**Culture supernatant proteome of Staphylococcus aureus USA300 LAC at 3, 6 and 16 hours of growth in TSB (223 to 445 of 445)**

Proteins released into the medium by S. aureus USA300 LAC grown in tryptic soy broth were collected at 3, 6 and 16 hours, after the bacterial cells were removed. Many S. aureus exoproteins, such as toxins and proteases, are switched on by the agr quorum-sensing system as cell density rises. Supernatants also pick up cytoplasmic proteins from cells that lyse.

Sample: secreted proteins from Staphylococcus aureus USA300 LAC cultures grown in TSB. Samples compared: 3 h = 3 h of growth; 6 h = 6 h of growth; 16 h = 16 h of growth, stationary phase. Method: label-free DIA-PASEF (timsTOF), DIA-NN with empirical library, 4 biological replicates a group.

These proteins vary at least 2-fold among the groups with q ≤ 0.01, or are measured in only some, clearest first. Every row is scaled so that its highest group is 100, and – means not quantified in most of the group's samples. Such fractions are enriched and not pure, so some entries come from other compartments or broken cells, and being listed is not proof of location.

| gene name | name | 3 h | 6 h | 16 h |
| --- | --- | --- | --- | --- |
| phoH | PhoH-like protein | 46 | 24 | 100 |
| fumC | Fumarate hydratase class II | 37 | 31 | 100 |
| msrB | Peptide methionine sulfoxide reductase MsrB | 27 | 36 | 100 |
| cysK | Cysteine synthase | 56 | 33 | 100 |
| ptsI | Phosphoenolpyruvate-protein phosphotransferase | 100 | 98 | 29 |
| SAUSA300_1585 | THIF-type NAD/FAD binding fold domain-containing protein | 100 | 34 | 66 |
| ribH | 6,7-dimethyl-8-ribityllumazine synthase | 31 | 37 | 100 |
| murQ | N-acetylmuramic acid 6-phosphate etherase | 100 | 97 | 25 |
| esxA | Type VII secretion system extracellular protein A | 82 | 100 | 27 |
| glpK | Glycerol kinase | 100 | 28 | 58 |
| SAUSA300_1536 | Threonylcarbamoyladenosine tRNA methylthiotransferase MtaB | 100 | 23 | – |
| pyrB | Aspartate carbamoyltransferase catalytic subunit | 88 | 22 | 100 |
| murB | UDP-N-acetylenolpyruvoylglucosamine reductase | 100 | 36 | 33 |
| sarR | HTH-type transcriptional regulator SarR | 29 | 26 | 100 |
| SAUSA300_2378 | Uncharacterized protein | 36 | 74 | 100 |
| rplU | Large ribosomal subunit protein bL21 | 60 | 100 | 22 |
| SAUSA300_1582 | UPF0337 protein SAUSA300_1582 | 33 | 40 | 100 |
| SAUSA300_0079 | Putative lipoprotein | 33 | 100 | 87 |
| murF | UDP-N-acetylmuramoyl-tripeptide--D-alanyl-D-alanine ligase | 100 | 27 | – |
| SAUSA300_1656 | Putative universal stress protein SAUSA300_1656 | 27 | 36 | 100 |
| mnmA | tRNA-specific 2-thiouridylase MnmA | 100 | 48 | 22 |
| prsA | Foldase protein PrsA | 38 | 77 | 100 |
| SAUSA300_2235 | Iron compound ABC transporter, iron compound-binding protein | 100 | 83 | 37 |
| trkA | Potassium uptake protein | 100 | 19 | – |
| ltaS | Lipoteichoic acid synthase | 59 | 100 | 33 |
| mqo | Probable malate:quinone oxidoreductase | 100 | 38 | 27 |
| SAUSA300_1061 | Putative exotoxin 3 | 85 | 100 | 30 |
| rpsD | Small ribosomal subunit protein uS4 | 100 | 23 | 29 |
| SAUSA300_1964 | Conserved hypothetical phage protein | 100 | 92 | 23 |
| purA | Adenylosuccinate synthetase | 35 | 76 | 100 |
| SAUSA300_2626 | DinB-like domain-containing protein | 24 | 34 | 100 |
| rplA | Large ribosomal subunit protein uL1 | 100 | 48 | 33 |
| SAUSA300_1203 | DNA-binding protein | 31 | 47 | 100 |
| epiP | Leader peptide-processing serine protease | 36 | 100 | 52 |
| SAUSA300_0420 | Cytosolic protein | 31 | 100 | 33 |
| SAUSA300_1665 | Uncharacterized protein | 94 | 100 | 37 |
| SAUSA300_2447 | DUF2188 domain-containing protein | 38 | 45 | 100 |
| ddh | D-lactate dehydrogenase | 77 | 100 | 31 |
| ppaC | Probable manganese-dependent inorganic pyrophosphatase | 100 | 55 | 32 |
| SAUSA300_0637 | phosphoenolpyruvate--glycerone phosphotransferase | 33 | – | 100 |
| SAUSA300_1215 | Uncharacterized protein | 24 | 100 | 90 |
| isdC | Iron-regulated surface determinant protein C | 54 | 100 | 31 |
| rpsM | Small ribosomal subunit protein uS13 | 32 | 62 | 100 |
| SAUSA300_2579 | N-acetylmuramoyl-L-alanine amidase domain protein | 65 | 100 | 34 |
| chp | Chemotaxis inhibitory protein | 76 | 100 | 34 |
| hsdM | site-specific DNA-methyltransferase (adenine-specific) | 100 | – | 30 |
| clfB | Clumping factor B | 100 | 89 | 34 |
| hpf | Ribosome hibernation promotion factor | 31 | 51 | 100 |
| ileS | Isoleucine--tRNA ligase | 100 | 90 | 28 |
| SAUSA300_0579 | Uncharacterized protein | 49 | 100 | 28 |
| SAUSA300_2328 | DUF4889 domain-containing protein | 51 | 37 | 100 |
| sufS | Probable cysteine desulfurase | 100 | 28 | 66 |
| rplF | Large ribosomal subunit protein uL6 | 100 | 39 | 21 |
| SAUSA300_1172 | Peptidase, M16 family | 74 | 100 | 30 |
| uvrA | UvrABC system protein A | 100 | 36 | 32 |
| secA1 | Protein translocase subunit SecA 1 | 100 | 34 | 34 |
| tdk | Thymidine kinase | 100 | 95 | 27 |
| polA | DNA polymerase I | 100 | 49 | 29 |
| SAUSA300_2259 | Putative transcriptional regulator | 41 | 100 | 65 |
| lipA | Lipoyl synthase | 100 | 64 | 34 |
| purS | Phosphoribosylformylglycinamidine synthase subunit PurS | 32 | 42 | 100 |
| sepF | Cell division protein SepF | 100 | 76 | 39 |
| murA | UDP-N-acetylglucosamine 1-carboxyvinyltransferase | 100 | 40 | 43 |
| sucD | Succinate--CoA ligase [ADP-forming] subunit alpha | 30 | 40 | 100 |
| murG | UDP-N-acetylglucosamine--N-acetylmuramyl-(pentapeptide) pyrophosphoryl-undecaprenol N-acetylglucosamine transferase | 100 | 33 | 39 |
| SAUSA300_1299 | TelA-like protein SAUSA300_1299 | 37 | 53 | 100 |
| SAUSA300_2485 | Methylated-DNA--protein-cysteine methyltransferase | 29 | – | 100 |
| proC | Pyrroline-5-carboxylate reductase | 35 | 38 | 100 |
| moaB | Molybdenum cofactor biosynthesis protein B | 39 | 59 | 100 |
| icd | Isocitrate dehydrogenase [NADP] | 48 | 32 | 100 |
| SAUSA300_0767 | Uncharacterized protein | 34 | 49 | 100 |
| sspB | Cysteine protease | 42 | 100 | 33 |
| SAUSA300_1118 | Uncharacterized protein | 75 | 100 | 26 |
| SAUSA300_2357 | ABC transporter, ATP-binding protein | 100 | 37 | 36 |
| SAUSA300_0252 | Glycosyl transferase, group 2 family protein | 100 | 28 | 30 |
| isdA | Iron-regulated surface determinant protein A | 100 | 98 | 43 |
| pyc | Pyruvate carboxylase | 69 | 100 | 29 |
| SAUSA300_0463 | Initiation-control protein YabA | 25 | 100 | 36 |
| SAUSA300_1624 | MutT/nudix family protein | 100 | 99 | 33 |
| gatD | Lipid II isoglutaminyl synthase (glutamine-hydrolyzing) subunit GatD | 100 | 32 | 29 |
| SAUSA300_1106 | Putative lipoprotein | 64 | 100 | 37 |
| SAUSA300_0234 | nitric oxide dioxygenase | 39 | 66 | 100 |
| rnj1 | Ribonuclease J 1 | 100 | 95 | 28 |
| sle1 | N-acetylmuramoyl-L-alanine amidase sle1 | 34 | 100 | 41 |
| lpl3 | Uncharacterized lipoprotein SAUSA300_0415 | 43 | 100 | 30 |
| dltD | Protein DltD | 100 | 50 | 35 |
| qoxA | Probable quinol oxidase subunit 2 | 67 | 100 | 38 |
| SAUSA300_1950 | Conserved hypothetical phage protein | 100 | 62 | 32 |
| SAUSA300_2505 | Acetyltransferase, GNAT family | 100 | 79 | 27 |
| SAUSA300_0173 | DUF4242 domain-containing protein | 55 | 100 | 32 |
| essD | Type VII secretion system protein EssD | 41 | 100 | 42 |
| lepA | Elongation factor 4 | 100 | 38 | 39 |
| fmt | Teichoic acid D-alanine hydrolase | 89 | 100 | 43 |
| sdrD | Serine-aspartate repeat-containing protein D | 77 | 100 | 40 |
| SAUSA300_0355 | Probable acetyl-CoA acyltransferase | 45 | 43 | 100 |
| sarA | Transcriptional regulator SarA | 49 | 40 | 100 |
| ebh | Extracellular matrix-binding protein ebh | 73 | 100 | 33 |
| SAUSA300_0649 | DUF47 domain-containing protein | 100 | 31 | 57 |
| sufC | FeS assembly ATPase SufC | 100 | 48 | 38 |
| hslU | ATP-dependent protease ATPase subunit HslU | 100 | 41 | 92 |
| SAUSA300_2299 | Multidrug resistance protein A, drug resistance transporter | 100 | 43 | 27 |
| SAUSA300_0203 | Putative lipoprotein | 46 | 100 | 43 |
| SAUSA300_1460 | Peptidase, M20/M25/M40 family | 41 | 80 | 100 |
| hemL1 | Glutamate-1-semialdehyde 2,1-aminomutase 1 | 100 | 33 | 82 |
| SAUSA300_1804 | Glucosamine-6-phosphate isomerase | 38 | 42 | 100 |
| SAUSA300_0460 | Protein from nitrogen regulatory protein P-II (GLNB) family | 36 | 38 | 100 |
| SAUSA300_0419 | Uncharacterized lipoprotein SAUSA300_0419 | 39 | 100 | 64 |
| SAUSA300_0621 | Manganese transport regulator | 81 | 100 | 33 |
| SAUSA300_2213 | AcrB/AcrD/AcrF family protein | 94 | 100 | 43 |
| purM | Phosphoribosylformylglycinamidine cyclo-ligase | 37 | 100 | 43 |
| SAUSA300_1478 | Putative lipoprotein | 33 | 77 | 100 |
| SAUSA300_1302 | Uncharacterized protein SAUSA300_1302 | 100 | 42 | – |
| purL | Phosphoribosylformylglycinamidine synthase subunit PurL | 100 | 62 | 39 |
| codY | Global transcriptional regulator CodY | 43 | 53 | 100 |
| atl | Bifunctional autolysin | 45 | 100 | 39 |
| SAUSA300_1509 | Peptidase, rhomboid family | 51 | 100 | 32 |
| SAUSA300_0320 | triacylglycerol lipase | 39 | 89 | 100 |
| SAUSA300_2461 | Glyoxalase family protein | 37 | 69 | 100 |
| SAUSA300_2563 | Putative transcriptional regulator | 34 | 43 | 100 |
| lukS-PV | Panton-Valentine leukocidin, LukS-PV | 45 | 100 | 40 |
| luxS | S-ribosylhomocysteine lyase | 45 | 42 | 100 |
| SAUSA300_2094 | EVE domain-containing protein | 100 | 78 | 34 |
| SAUSA300_0858 | S1 motif domain-containing protein | 37 | 62 | 100 |
| pyk | Pyruvate kinase | 100 | 54 | 37 |
| dapB | 4-hydroxy-tetrahydrodipicolinate reductase | – | 36 | 100 |
| SAUSA300_2147 | Alcohol dehydrogenase, zinc-containing | 40 | 41 | 100 |
| SAUSA300_0834 | D-isomer specific 2-hydroxyacid dehydrogenase | 65 | 100 | 31 |
| gpsB | Cell cycle protein GpsB | 32 | 44 | 100 |
| SAUSA300_1171 | Peptidase M16 C-terminal domain-containing protein | 85 | 100 | 42 |
| SAUSA300_2330 | DUF3139 domain-containing protein | 38 | 50 | 100 |
| SAUSA300_2462 | Putative NAD(P)H nitroreductase SAUSA300_2462 | 59 | 42 | 100 |
| SAUSA300_1988 | Delta-hemolysin | 31 | 79 | 100 |
| SAUSA300_0146 | DNA-binding protein | 100 | 96 | 44 |
| SAUSA300_2517 | Amidohydrolase family protein | 41 | 73 | 100 |
| SAUSA300_1323 | Scaffold protein Nfu/NifU N-terminal domain-containing protein | 40 | 45 | 100 |
| infB | Translation initiation factor IF-2 | 100 | 45 | 39 |
| msrR | Regulatory protein MsrR | 100 | 70 | 45 |
| rplK | Large ribosomal subunit protein uL11 | 100 | 63 | 41 |
| rplI | Large ribosomal subunit protein bL9 | 35 | 42 | 100 |
| thiD | pyridoxal kinase | 100 | 44 | 80 |
| SAUSA300_1690 | Putative thioredoxin | 39 | 58 | 100 |
| SAUSA300_0073 | Peptide ABC transporter, peptide-binding protein | 69 | 100 | 42 |
| SAUSA300_0339 | Luciferase-like domain-containing protein | 43 | 41 | 100 |
| tyrS | Tyrosine--tRNA ligase | 100 | 38 | 53 |
| zwf | Glucose-6-phosphate 1-dehydrogenase | 81 | 100 | 34 |
| SAUSA300_1304 | Uncharacterized protein | 55 | 38 | 100 |
| SAUSA300_2164 | Uncharacterized protein | 36 | 85 | 100 |
| SAUSA300_0883 | Putative surface protein | 35 | 100 | 78 |
| SAUSA300_0247 | Putative teichoic acid biosynthesis protein B | 100 | 69 | 34 |
| betB | Betaine-aldehyde dehydrogenase | 38 | 78 | 100 |
| SAUSA300_0430 | Serine aminopeptidase S33 domain-containing protein | 100 | 40 | 64 |
| SAUSA300_1312 | Acetyltransferase, GNAT family | 100 | 96 | 34 |
| SAUSA300_2580 | Isochorismatase family protein | 41 | 62 | 100 |
| SAUSA300_2352 | Toxin YoeB | 39 | 51 | 100 |
| SAUSA300_0175 | Putative lipoprotein | 100 | 80 | 41 |
| hutH | Histidine ammonia-lyase | 74 | 40 | 100 |
| SAUSA300_1456 | Alpha-amylase | 41 | – | 100 |
| opp-1A | Oligopeptide permease, peptide-binding protein | 78 | 100 | 46 |
| hemH | Coproporphyrin III ferrochelatase | 66 | 100 | 43 |
| SAUSA300_0628 | Glycerol-3-phosphate cytidylyltransferase | 100 | 41 | – |
| SAUSA300_1495 | Uncharacterized protein | 76 | 41 | 100 |
| SAUSA300_1798 | DNA-binding response regulator | 50 | 38 | 100 |
| SAUSA300_0576 | Putative Pyridine nucleotide-disulphide oxidoreductase | 100 | 64 | 37 |
| esxB | Type VII secretion system extracellular protein B | 98 | 100 | 41 |
| SAUSA300_1520 | tRNA (Adenine-N(1))-methyltransferase | 100 | 82 | 40 |
| odhB | Dihydrolipoyllysine-residue succinyltransferase component of 2-oxoglutarate dehydrogenase complex | 38 | – | 100 |
| rplT | Large ribosomal subunit protein bL20 | 46 | 43 | 100 |
| SAUSA300_0025 | 5'-nucleotidase family protein | 85 | 100 | 45 |
| SAUSA300_1303 | YozC | 58 | 100 | 42 |
| SAUSA300_0964 | Chitinase-related protein | 100 | 92 | 38 |
| ilvC | Ketol-acid reductoisomerase (NADP(+)) | 46 | – | 100 |
| rplJ | Large ribosomal subunit protein uL10 | 100 | 38 | 45 |
| SAUSA300_1180 | Uncharacterized protein | 42 | 49 | 100 |
| esaA | Type VII secretion system accessory factor EsaA | 68 | 100 | 44 |
| SAUSA300_1318 | DegV family protein | 76 | 43 | 100 |
| ung | Uracil-DNA glycosylase | 43 | 72 | 100 |
| SAUSA300_2258 | Putative formate dehydrogenase SAUSA300_2258 | 100 | 86 | 42 |
| rsbU | Sigma-B regulation protein | 100 | 42 | 42 |
| rpsE | Small ribosomal subunit protein uS5 | 100 | 50 | 51 |
| phoB | Alkaline phosphatase | 100 | 68 | 39 |
| SAUSA300_0517 | Putative TrmH family tRNA/rRNA methyltransferase | 63 | 49 | 100 |
| pbp4 | Penicillin-binding protein 4 | 100 | 66 | 44 |
| isdE | High-affinity heme uptake system protein IsdE | 39 | 56 | 100 |
| SAUSA300_0555 | 3-hexulose-6-phosphate synthase | 41 | 56 | 100 |
| atpG | ATP synthase gamma chain | 100 | 53 | 45 |
| atpH | ATP synthase subunit delta | 100 | 47 | 61 |
| arsR | Transcriptional repressor, ArsR family | 48 | 50 | 100 |
| secF | Multifunctional fusion protein | 100 | 96 | 43 |
| SAUSA300_2459 | Transcriptional regulator, MarR family | 44 | 55 | 100 |
| aspS | Aspartate--tRNA ligase | 100 | 48 | – |
| rex | Redox-sensing transcriptional repressor Rex | 100 | 49 | 50 |
| gatA | Glutamyl-tRNA(Gln) amidotransferase subunit A | 100 | 50 | 58 |
| thrC | Threonine synthase | 46 | 49 | 100 |
| rpsC | Small ribosomal subunit protein uS3 | 100 | 49 | 48 |
| dnaX | DNA-directed DNA polymerase | 100 | 44 | 97 |
| SAUSA300_1229 | Hydrolase, haloacid dehalogenase-like family | 100 | 70 | 48 |
| prs | Ribose-phosphate pyrophosphokinase | 100 | 46 | 44 |
| srrA | Transcriptional regulatory protein SrrA | 44 | 74 | 100 |
| oppD | Oligopeptide ABC transporter, ATP-binding protein | 42 | – | 100 |
| SAUSA300_0474 | Putative endoribonuclease L-PSP | 46 | 43 | 100 |
| glpD | Aerobic glycerol-3-phosphate dehydrogenase | 100 | 47 | 59 |
| SAUSA300_1697 | Putative dipeptidase SAUSA300_1697 | 46 | 67 | 100 |
| tag | DNA-3-methyladenine glycosidase | 47 | 64 | 100 |
| sucC | Succinate--CoA ligase [ADP-forming] subunit beta | 46 | 81 | 100 |
| SAUSA300_2043 | Copper-sensing transcriptional repressor CsoR | 50 | 45 | 100 |
| SAUSA300_1906 | DUF4097 domain-containing protein | 93 | 100 | 46 |
| SAUSA300_0711 | Putative lipid kinase SAUSA300_0711 | 46 | – | 100 |
| SAUSA300_1692 | PepSY domain-containing protein | 48 | 63 | 100 |
| SAUSA300_1458 | Glyoxalase family protein | 47 | 62 | 100 |
| perR | Peroxide-responsive repressor PerR | 57 | 48 | 100 |
| nusA | Transcription termination/antitermination protein NusA | 100 | 53 | 48 |
| SAUSA300_0803 | Transcriptional regulator, Cro/CI family | 50 | 61 | 100 |
| rnj2 | Ribonuclease J 2 | 100 | 67 | 49 |
| mtlD | Mannitol-1-phosphate 5-dehydrogenase | 49 | 66 | 100 |
| rplD | Large ribosomal subunit protein uL4 | 100 | 56 | 50 |
| SAUSA300_0780 | Orthopoxovirus protein, PF05708 family | 67 | 100 | – |
| SAUSA300_1944 | Phi77 ORF026-like protein, putative phage transcriptional activator | 100 | 74 | – |
| agrA | Accessory gene regulator protein A | 85 | 100 | – |
| SAUSA300_0402 | Exotoxin | 86 | 100 | – |
| saeR | Response regulator SaeR | 100 | 88 | – |
| uppP | Undecaprenyl-diphosphatase | 100 | – | – |
| SAUSA300_0225 | Probable acetyl-CoA acyltransferase | – | – | 100 |
| qoxB | Probable quinol oxidase subunit 1 | 100 | – | – |